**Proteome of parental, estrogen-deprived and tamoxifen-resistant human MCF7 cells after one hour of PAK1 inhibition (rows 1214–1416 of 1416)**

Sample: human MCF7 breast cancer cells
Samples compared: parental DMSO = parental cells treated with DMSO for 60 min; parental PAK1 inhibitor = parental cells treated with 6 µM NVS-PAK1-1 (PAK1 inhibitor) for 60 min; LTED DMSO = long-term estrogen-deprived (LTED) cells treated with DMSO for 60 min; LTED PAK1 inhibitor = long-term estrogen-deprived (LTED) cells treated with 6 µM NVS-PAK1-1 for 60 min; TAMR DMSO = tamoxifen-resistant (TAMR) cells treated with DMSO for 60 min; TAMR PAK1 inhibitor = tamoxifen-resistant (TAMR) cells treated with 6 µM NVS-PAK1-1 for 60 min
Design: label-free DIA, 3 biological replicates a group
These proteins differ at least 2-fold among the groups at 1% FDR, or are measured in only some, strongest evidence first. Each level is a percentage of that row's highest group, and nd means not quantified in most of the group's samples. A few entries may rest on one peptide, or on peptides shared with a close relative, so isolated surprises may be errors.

| Gene name | Name | parental DMSO | parental PAK1 inhibitor | LTED DMSO | LTED PAK1 inhibitor | TAMR DMSO | TAMR PAK1 inhibitor |
| --- | --- | --- | --- | --- | --- | --- | --- |
| MISP3 | Uncharacterized protein MISP3 | 51 | 52 | 100 | 99 | 46 | 54 |
| CMTM4 | CKLF-like MARVEL transmembrane domain-containing protein 4 | 59 | 49 | 64 | 70 | 100 | 96 |
| SRGAP1 | SLIT-ROBO Rho GTPase-activating protein 1 | 72 | 80 | 96 | 100 | 30 | 36 |
| C1QBP | Complement component 1 Q subcomponent-binding protein, mitochondrial | 75 | 83 | 47 | 59 | 90 | 100 |
| SERPINB8 | Serpin B8 | 94 | 100 | 55 | 47 | 63 | 66 |
| PDK2 | [Pyruvate dehydrogenase (acetyl-transferring)] kinase isozyme 2, mitochondrial | 95 | 90 | 59 | 46 | 100 | 95 |
| EEF2KMT | Protein-lysine N-methyltransferase EEF2KMT | 57 | 66 | 100 | 94 | 40 | 44 |
| FNTA | Protein farnesyltransferase/geranylgeranyltransferase type-1 subunit alpha | 89 | 100 | 74 | 72 | 49 | 54 |
| FITM2 | Acyl-coenzyme A diphosphatase FITM2 | 55 | 38 | 81 | 100 | 93 | 96 |
| SLC35F2 | Solute carrier family 35 member F2 | 73 | 69 | 92 | 100 | 48 | 55 |
| MAL2 | Protein MAL2 | 37 | 50 | 88 | 100 | 90 | 81 |
| BCAP29 | B-cell receptor-associated protein 29 | 53 | 46 | 91 | 100 | 55 | 59 |
| CEBPB | CCAAT/enhancer-binding protein beta | 99 | 100 | 83 | 95 | 48 | 45 |
| SLC35C2 | Solute carrier family 35 member C2 | 86 | 100 | 69 | 81 | 40 | 48 |
| DCLRE1B | 5' exonuclease Apollo | 95 | 88 | 36 | 50 | 99 | 100 |
| ADAP1 | Arf-GAP with dual PH domain-containing protein 1 | 45 | 37 | 100 | 74 | 50 | 56 |
| NPHP4 | Nephrocystin-4 | 98 | 100 | nd | 40 | 53 | 53 |
| COX6B1 | Cytochrome c oxidase subunit 6B1 | 58 | 68 | 54 | 46 | 100 | 89 |
| COL5A1 | Collagen alpha-1(V) chain | 44 | nd | nd | nd | 41 | 100 |
| BRWD1 | Bromodomain and WD repeat-containing protein 1 | 85 | 100 | 56 | 49 | 81 | 69 |
| PARP16 | Protein mono-ADP-ribosyltransferase PARP16 | 44 | 52 | 86 | 77 | 96 | 100 |
| MDM4 | Protein Mdm4 | 77 | 76 | 32 | nd | 84 | 100 |
| DOCK1 | Dedicator of cytokinesis protein 1 | 85 | 100 | 42 | 47 | 69 | 65 |
| TMEM237 | Transmembrane protein 237 | 49 | 42 | 100 | 90 | 66 | 62 |
| GCDH | Glutaryl-CoA dehydrogenase, mitochondrial | 100 | 99 | 49 | 48 | 97 | 99 |
| COL1A2 | Collagen alpha-2(I) chain | 62 | 53 | 49 | 37 | 92 | 100 |
| SPDL1 | Protein Spindly | 76 | 69 | 40 | 63 | 100 | 99 |
| AHR | Aryl hydrocarbon receptor | 44 | 45 | 100 | 94 | nd | nd |
| COA3 | Cytochrome c oxidase assembly factor 3 homolog, mitochondrial | 50 | 48 | 100 | 86 | 82 | 74 |
| MAGOHB | Protein mago nashi homolog 2 | 83 | 100 | 64 | 71 | 49 | 53 |
| TNFRSF1A | Tumor necrosis factor receptor superfamily member 1A | 52 | 37 | nd | nd | 62 | 100 |
| FBXO42 | F-box only protein 42 | 82 | 76 | 64 | 49 | 100 | 89 |
| CMC1 | COX assembly mitochondrial protein homolog | 45 | 47 | 75 | 100 | 65 | 83 |
| LYPD3 | Ly6/PLAUR domain-containing protein 3 | 45 | 47 | 100 | 95 | 39 | 44 |
| TRIM41 | E3 ubiquitin-protein ligase TRIM41 | 49 | 53 | 100 | 92 | 85 | 78 |
| PPP1R11 | E3 ubiquitin-protein ligase PPP1R11 | 44 | 47 | 91 | 100 | 53 | 66 |
| SGSH | N-sulphoglucosamine sulphohydrolase | 43 | 44 | 91 | 100 | 72 | 84 |
| ANAPC11 | Anaphase-promoting complex subunit 11 | 50 | 41 | 98 | 100 | 56 | 53 |
| TPCN1 | Two pore channel protein 1 | 77 | 79 | 100 | 93 | 47 | 45 |
| NLRP13 | NACHT, LRR and PYD domains-containing protein 13 | 47 | 44 | 82 | 82 | 100 | 100 |
| NDFIP1 | NEDD4 family-interacting protein 1 | 100 | 92 | 55 | 40 | 47 | 52 |
| GCA | Grancalcin | 84 | 100 | 53 | 47 | 43 | 37 |
| ZBTB4 | Zinc finger and BTB domain-containing protein 4 | 39 | nd | 77 | 100 | 100 | 94 |
| RAB33B | Ras-related protein Rab-33B | 55 | 47 | 100 | 91 | 75 | 67 |
| SZT2 | KICSTOR complex protein SZT2 | 60 | 54 | 100 | 71 | 41 | 33 |
| SEZ6L2 | Seizure 6-like protein 2 | 71 | 71 | 63 | 47 | 100 | 91 |
| GNAI1 | Guanine nucleotide-binding protein G(i) subunit alpha-1 | 98 | 100 | nd | nd | 47 | 48 |
| CASTOR1 | Cytosolic arginine sensor for mTORC1 subunit 1 | 87 | 100 | 54 | 45 | nd | 44 |
| GALNT1 | Polypeptide N-acetylgalactosaminyltransferase 1 | 88 | 79 | 40 | 58 | 100 | 81 |
| IRAK4 | Interleukin-1 receptor-associated kinase 4 | 44 | 52 | 85 | 100 | 69 | 64 |
| ASAP3 | Arf-GAP with SH3 domain, ANK repeat and PH domain-containing protein 3 | 59 | 49 | 37 | nd | 100 | 88 |
| ARHGEF10L | Rho guanine nucleotide exchange factor 10-like protein | 100 | 88 | 39 | 43 | nd | 52 |
| H2AX | Histone H2AX | 96 | 100 | 44 | 40 | nd | 52 |
| TMSB10 | Thymosin beta-10 | 44 | 43 | 100 | 68 | 47 | 47 |
| MB | Myoglobin | 41 | 51 | 66 | 69 | 100 | 84 |
| FBXO3 | F-box only protein 3 | 76 | 70 | 48 | 53 | 100 | 97 |
| KLC4 | Kinesin light chain 4 | 48 | 58 | 72 | 74 | 90 | 100 |
| PHAX | Phosphorylated adapter RNA export protein | 71 | 70 | 47 | 60 | 88 | 100 |
| ABLIM1 | Actin-binding LIM protein 1 | 87 | 100 | 41 | 42 | 92 | 93 |
| KREMEN2 | Kremen protein 2 | 79 | 100 | 34 | nd | nd | nd |
| DVL2 | Segment polarity protein dishevelled homolog DVL-2 | 100 | 95 | 54 | 50 | 61 | 62 |
| CCDC168 | Leucine-rich repeat transmembrane protein CCDC168 | 58 | 47 | 100 | 95 | 52 | 55 |
| HIGD1A | HIG1 domain family member 1A, mitochondrial | 56 | 49 | 100 | 91 | 64 | 62 |
| ZNF512 | Zinc finger protein 512 | 61 | 68 | 100 | 100 | nd | nd |
| TCTN3 | Tectonic-3 | 100 | 88 | 48 | 47 | 82 | 65 |
| MLLT11 | Protein AF1q | nd | nd | 100 | 86 | 39 | 34 |
| DPAGT1 | UDP-N-acetylglucosamine--dolichyl-phosphate N-acetylglucosaminephosphotransferase | 57 | 46 | 100 | 87 | 71 | 75 |
| ARID4B | AT-rich interactive domain-containing protein 4B | 89 | 87 | 49 | 42 | 100 | 90 |
| FTL | Ferritin light chain | 100 | 84 | nd | nd | nd | 45 |
| ETNK2 | Ethanolamine kinase 2 | 98 | 100 | nd | nd | 49 | 55 |
| H1-4 | Histone H1.4 | 62 | 53 | 97 | 100 | 67 | 47 |
| AGPAT2 | 1-acyl-sn-glycerol-3-phosphate acyltransferase beta | 46 | 50 | 100 | 94 | 78 | 71 |
| LTBP1 | Latent-transforming growth factor beta-binding protein 1 | 47 | 48 | 45 | nd | 100 | 87 |
| MON1A | Vacuolar fusion protein MON1 homolog A | 87 | 79 | 47 | 53 | 100 | 98 |
| MAP2 | Microtubule-associated protein 2 | nd | nd | 91 | 100 | 39 | 44 |
| BCDIN3D | RNA 5'-monophosphate methyltransferase | 59 | 67 | 90 | 100 | 56 | 41 |
| MFAP3 | Microfibril-associated glycoprotein 3 | 54 | 62 | 94 | 100 | 40 | 45 |
| C19orf12 | Protein C19orf12 | 39 | 41 | 100 | 97 | 50 | 47 |
| ERCC6 | DNA excision repair protein ERCC-6 | 93 | 80 | 52 | 37 | 90 | 100 |
| PLEKHG2 | Pleckstrin homology domain-containing family G member 2 | 73 | 60 | 96 | 100 | 51 | 46 |
| CGAS | Cyclic GMP-AMP synthase | 51 | 48 | 98 | 100 | nd | nd |
| RBFA | Putative ribosome-binding factor A, mitochondrial | 83 | 73 | 41 | 59 | 100 | 91 |
| THBS4 | Thrombospondin-4 | 47 | 58 | 40 | 36 | 80 | 100 |
| PTPRS | Receptor-type tyrosine-protein phosphatase S | 77 | 100 | 46 | 54 | 94 | 90 |
| HSD3B7 | 3 beta-hydroxysteroid dehydrogenase type 7 | 57 | 63 | 87 | 100 | 53 | 43 |
| ILRUN | Protein ILRUN | 64 | 67 | 47 | 55 | 91 | 100 |
| C11orf52 | Uncharacterized protein C11orf52 | 47 | 49 | 100 | 83 | 70 | 72 |
| BCOR | BCL-6 corepressor | 42 | 71 | 60 | 75 | 100 | 90 |
| FAM177A1 | Protein FAM177A1 | 45 | 47 | 100 | 94 | 43 | 36 |
| TEAD3 | Transcriptional enhancer factor TEF-5 | 40 | 51 | 50 | 62 | 100 | 81 |
| HSPG2 | Basement membrane-specific heparan sulfate proteoglycan core protein | 42 | 51 | nd | nd | 92 | 100 |
| RGS19 | Regulator of G-protein signaling 19 | 60 | 61 | 45 | 54 | 95 | 100 |
| AP1S3 | AP-1 complex subunit sigma-3 | 47 | 53 | 87 | 70 | 100 | 95 |
| SHARPIN | Sharpin | 99 | 100 | 100 | 99 | 61 | 40 |
| CHD9 | Chromodomain-helicase-DNA-binding protein 9 | 64 | 67 | 46 | nd | 100 | 100 |
| MEX3A | RNA-binding protein MEX3A | 89 | 72 | 50 | 43 | 99 | 100 |
| FBXO30 | F-box only protein 30 | 90 | 75 | 88 | 100 | 73 | 39 |
| TTN | Titin | 49 | 49 | 75 | 67 | 76 | 100 |
| TLCD1 | TLC domain-containing protein 1 | 74 | 73 | 39 | 39 | 100 | 80 |
| ADA | Adenosine deaminase | 94 | 100 | 55 | 47 | nd | nd |
| ERN1 | Serine/threonine-protein kinase/endoribonuclease IRE1 | 95 | 100 | 61 | 38 | 84 | 84 |
| TUBA1C | Tubulin alpha-1C chain | 48 | 48 | 100 | 71 | 60 | 65 |
| PLEK | Pleckstrin | 45 | 56 | nd | nd | 100 | 96 |
| HMCN1 | Hemicentin-1 | 53 | 43 | 59 | 57 | 79 | 100 |
| TTC21B | Tetratricopeptide repeat protein 21B | 100 | 95 | 55 | 39 | 81 | 89 |
| OTUB2 | Ubiquitin thioesterase OTUB2 | 36 | 44 | 74 | 100 | 56 | 46 |
| TSC22D2 | TSC22 domain family protein 2 | 54 | 63 | 83 | 100 | 41 | 49 |
| SBNO2 | Protein strawberry notch homolog 2 | 41 | 68 | 72 | 56 | 93 | 100 |
| GCH1 | GTP cyclohydrolase 1 | 42 | 50 | 95 | 100 | 65 | 60 |
| PHLDA3 | Pleckstrin homology-like domain family A member 3 | 49 | 51 | 90 | 100 | nd | nd |
| LARGE1 | Xylosyl- and glucuronyltransferase LARGE1 | 86 | 100 | nd | nd | nd | 48 |
| IFT122 | Intraflagellar transport protein 122 homolog | 100 | 95 | 88 | 80 | 50 | 50 |
| CLK4 | Dual specificity protein kinase CLK4 | 89 | 94 | 47 | 59 | 100 | 87 |
| RWDD4 | RWD domain-containing protein 4 | 95 | 100 | 52 | 44 | 78 | 87 |
| ARHGAP39 | Rho GTPase-activating protein 39 | 44 | 45 | 50 | 63 | 100 | 86 |
| RAB9B | Ras-related protein Rab-9B | 46 | 49 | 63 | 74 | 90 | 100 |
| GLCCI1 | Glucocorticoid-induced transcript 1 protein | nd | nd | 100 | 98 | 41 | 41 |
| COL12A1 | Collagen alpha-1(XII) chain | 44 | 49 | 76 | 100 | 70 | 72 |
| MKKS | Alternative protein MKKS | 48 | 53 | 94 | 100 | 83 | 78 |
| DNA2 | DNA replication ATP-dependent helicase/nuclease DNA2 | 100 | 97 | 54 | 49 | 59 | 51 |
| BCAR3 | Breast cancer anti-estrogen resistance protein 3 | 49 | 58 | 52 | 57 | 100 | 97 |
| ABRACL | Costars family protein ABRACL | 85 | 100 | 86 | 98 | 45 | 47 |
| BNIP2 | BCL2/adenovirus E1B 19 kDa protein-interacting protein 2 | 58 | 43 | 59 | 72 | 100 | 84 |
| EFR3A | Protein EFR3 homolog A | 95 | 100 | 54 | 47 | 66 | 70 |
| PPP3R1 | Calcineurin subunit B type 1 | 50 | 42 | 95 | 98 | 100 | 78 |
| PPFIBP2 | Liprin-beta-2 | 39 | nd | 52 | nd | 100 | 96 |
| SATB2 | DNA-binding protein SATB2 | 100 | 94 | 49 | nd | nd | 39 |
| POFUT2 | GDP-fucose protein O-fucosyltransferase 2 | 43 | 45 | 98 | 100 | 49 | 56 |
| USP25 | Ubiquitin carboxyl-terminal hydrolase 25 | 47 | 66 | 100 | 96 | 51 | 63 |
| SLC48A1 | Heme transporter HRG1 | 48 | 57 | 100 | 99 | 65 | 48 |
| KCNK1 | Potassium channel subfamily K member 1 | 64 | 100 | 47 | 53 | nd | nd |
| CHMP4A | Charged multivesicular body protein 4a | 58 | 55 | 73 | 100 | 49 | 55 |
| TNIP1 | TNFAIP3-interacting protein 1 | 96 | 88 | 49 | 55 | 93 | 100 |
| DCAF4 | DDB1- and CUL4-associated factor 4 | 49 | 56 | 86 | 100 | 87 | 74 |
| MT-CO3 | Cytochrome c oxidase subunit 3 | 54 | 60 | 44 | 49 | 100 | 93 |
| RASA2 | Ras GTPase-activating protein 2 | 95 | 88 | 100 | 88 | 46 | 54 |
| RMND5A | E3 ubiquitin-protein transferase RMND5A | 86 | 86 | 47 | 47 | 100 | 96 |
| GTF2IRD1 | General transcription factor II-I repeat domain-containing protein 1 | 99 | 94 | 41 | 47 | 56 | 100 |
| PYROXD1 | Pyridine nucleotide-disulfide oxidoreductase domain-containing protein 1 | 95 | 100 | nd | nd | 51 | 41 |
| PRDX1 | Peroxiredoxin-1 | 48 | 46 | 100 | 100 | 68 | 68 |
| OTX1 | Homeobox protein OTX1 | 82 | 100 | nd | nd | 46 | 46 |
| CDC25B | M-phase inducer phosphatase 2 | 100 | 94 | 43 | nd | 88 | 86 |
| FERMT3 | Fermitin family homolog 3 | 92 | 96 | 64 | 44 | 81 | 100 |
| TMEM254 | Transmembrane protein 254 | 55 | 47 | 100 | 94 | 65 | 79 |
| CTTNBP2NL | CTTNBP2 N-terminal-like protein | 62 | 51 | 90 | 100 | 59 | 44 |
| ZNF451 | E3 SUMO-protein ligase ZNF451 | 66 | 59 | 64 | 49 | 100 | 90 |
| ZNF330 | Zinc finger protein 330 | 100 | 91 | 53 | 47 | 94 | 94 |
| COBL | Protein cordon-bleu | 100 | 96 | nd | 46 | 89 | 100 |
| RDH10 | Retinol dehydrogenase 10 | 50 | 63 | 100 | 96 | 73 | 76 |
| MAN2B2 | Epididymis-specific alpha-mannosidase | 47 | 49 | 61 | 100 | 50 | 45 |
| DGUOK | Deoxyguanosine kinase, mitochondrial | 49 | 55 | 100 | 90 | 65 | 63 |
| HACD1 | Very-long-chain (3R)-3-hydroxyacyl-CoA dehydratase 1 | 45 | 56 | 100 | 94 | nd | nd |
| PHF1 | PHD finger protein 1 | 61 | 47 | 92 | 92 | 100 | 94 |
| UBASH3B | Ubiquitin-associated and SH3 domain-containing protein B | 56 | 63 | 55 | 45 | 100 | 88 |
| MYL12B/MYL12A | Myosin regulatory light chain 12B | 65 | 67 | 82 | 100 | 49 | 56 |
| ZDHHC3 | Palmitoyltransferase ZDHHC3 | 66 | 46 | 83 | 91 | 96 | 100 |
| RNASEH2C | Ribonuclease H2 subunit C | 87 | 100 | 44 | 47 | 53 | 60 |
| GNG5 | Guanine nucleotide-binding protein G(I)/G(S)/G(O) subunit gamma-5 | 62 | 45 | 100 | 90 | 70 | 77 |
| ISCA1 | Iron-sulfur cluster assembly 1 homolog, mitochondrial | 49 | 48 | 45 | 55 | 87 | 100 |
| USP37 | Ubiquitin carboxyl-terminal hydrolase 37 | 78 | 83 | 48 | 53 | 100 | 90 |
| ARHGEF6 | Rho guanine nucleotide exchange factor 6 | 53 | 43 | 100 | 75 | 73 | 57 |
| EPN2 | Epsin-2 | 100 | 100 | 84 | 74 | 49 | 53 |
| SUMF2 | Inactive C-alpha-formylglycine-generating enzyme 2 | 49 | 56 | 91 | 100 | 49 | 54 |
| TRAF3IP2 | E3 ubiquitin ligase TRAF3IP2 | 97 | 80 | 100 | 100 | 74 | 43 |
| SLC5A3 | Sodium/myo-inositol cotransporter | 64 | 45 | 90 | 49 | 100 | 92 |
| CMTM6 | CKLF-like MARVEL transmembrane domain-containing protein 6 | 56 | 58 | 100 | 76 | 46 | 55 |
| RNF7 | RING-box protein 2 | 54 | 46 | 89 | 100 | 72 | 69 |
| UQCC4 | Ubiquinol-cytochrome c reductase complex assembly factor 4 | 50 | 43 | 89 | 100 | 64 | 48 |
| PDZD11 | PDZ domain-containing protein 11 | 83 | 90 | 90 | 100 | 56 | 46 |
| CMIP | C-Maf-inducing protein | 88 | 100 | 47 | 51 | 62 | 68 |
| RNF139 | E3 ubiquitin-protein ligase RNF139 | 62 | 46 | 100 | 69 | 83 | 96 |
| NEMP1 | Nuclear envelope integral membrane protein 1 | 82 | 85 | 100 | 99 | 50 | 56 |
| SYT7 | Synaptotagmin-7 | 54 | 48 | 100 | 78 | 78 | 65 |
| RNF138 | E3 ubiquitin-protein ligase RNF138 | 62 | 49 | nd | nd | 100 | 89 |
| SLC37A3 | Sugar phosphate exchanger 3 | 90 | 100 | 46 | 56 | 58 | 62 |
| IGFALS | Insulin-like growth factor-binding protein complex acid labile subunit | 50 | 60 | 70 | 54 | 95 | 100 |
| GM2A | Ganglioside GM2 activator | 91 | 100 | 54 | 49 | 84 | 89 |
| HOXC13 | Homeobox protein Hox-C13 | nd | nd | 49 | 69 | 100 | 100 |
| DMXL1 | DmX-like protein 1 | 61 | 70 | 49 | 46 | 96 | 100 |
| ZNF672 | Zinc finger protein 672 | 62 | 51 | nd | 47 | 100 | 80 |
| CHPT1 | Cholinephosphotransferase 1 | 64 | 60 | 49 | 51 | 93 | 100 |
| SYF2 | Pre-mRNA-splicing factor SYF2 | 72 | 100 | 48 | 63 | 65 | 83 |
| CASP9 | Caspase-9 | 48 | 60 | 80 | 100 | 83 | 79 |
| CHP1 | Calcineurin B homologous protein 1 | 50 | 66 | 96 | 100 | 68 | 49 |
| C1QTNF3 | Complement C1q tumor necrosis factor-related protein 3 | 100 | 79 | 50 | 52 | 86 | 75 |
| CENPQ | Centromere protein Q | 50 | 54 | 53 | 68 | 100 | 97 |
| RPS6KA5 | Ribosomal protein S6 kinase alpha-5 | 58 | 50 | 95 | 100 | 96 | 93 |
| GPRASP2 | G-protein coupled receptor-associated sorting protein 2 | 89 | 100 | 79 | 74 | 64 | 50 |
| WDSUB1 | WD repeat, SAM and U-box domain-containing protein 1 | 51 | 54 | 49 | 50 | 67 | 100 |
| BAHD1 | Bromo adjacent homology domain-containing 1 protein | 58 | 50 | 100 | 87 | 86 | 79 |
| USP30 | Ubiquitin carboxyl-terminal hydrolase 30 | 67 | 66 | 100 | 93 | 49 | 65 |
| GDPD3 | Lysophospholipase D GDPD3 | 50 | 51 | 100 | 88 | nd | nd |
| TAP1 | Antigen peptide transporter 1 | 100 | 91 | nd | nd | 78 | 70 |
| MAOB | Amine oxidase [flavin-containing] B | 100 | 86 | nd | nd | nd | nd |
| IGF1R | Insulin-like growth factor 1 receptor | 72 | 74 | 100 | 93 | nd | nd |
| CPM | Carboxypeptidase M | nd | nd | nd | nd | 100 | 82 |
| EGR3 | Early growth response protein 3 | 100 | 80 | nd | nd | nd | nd |
| S100A4 | Protein S100-A4 | 100 | 99 | nd | nd | nd | nd |
| S100A7L2 | Protein S100-A7-like 2 | 100 | 91 | nd | nd | nd | nd |
| VAT1L | Synaptic vesicle membrane protein VAT-1 homolog-like | nd | nd | 100 | 94 | nd | nd |
| GDF15 | Growth/differentiation factor 15 | nd | nd | 94 | 100 | nd | nd |
| SUSD2 | Sushi domain-containing protein 2 | 99 | 100 | nd | nd | nd | nd |
| IRF9 | Interferon regulatory factor 9 | 100 | 94 | nd | nd | nd | nd |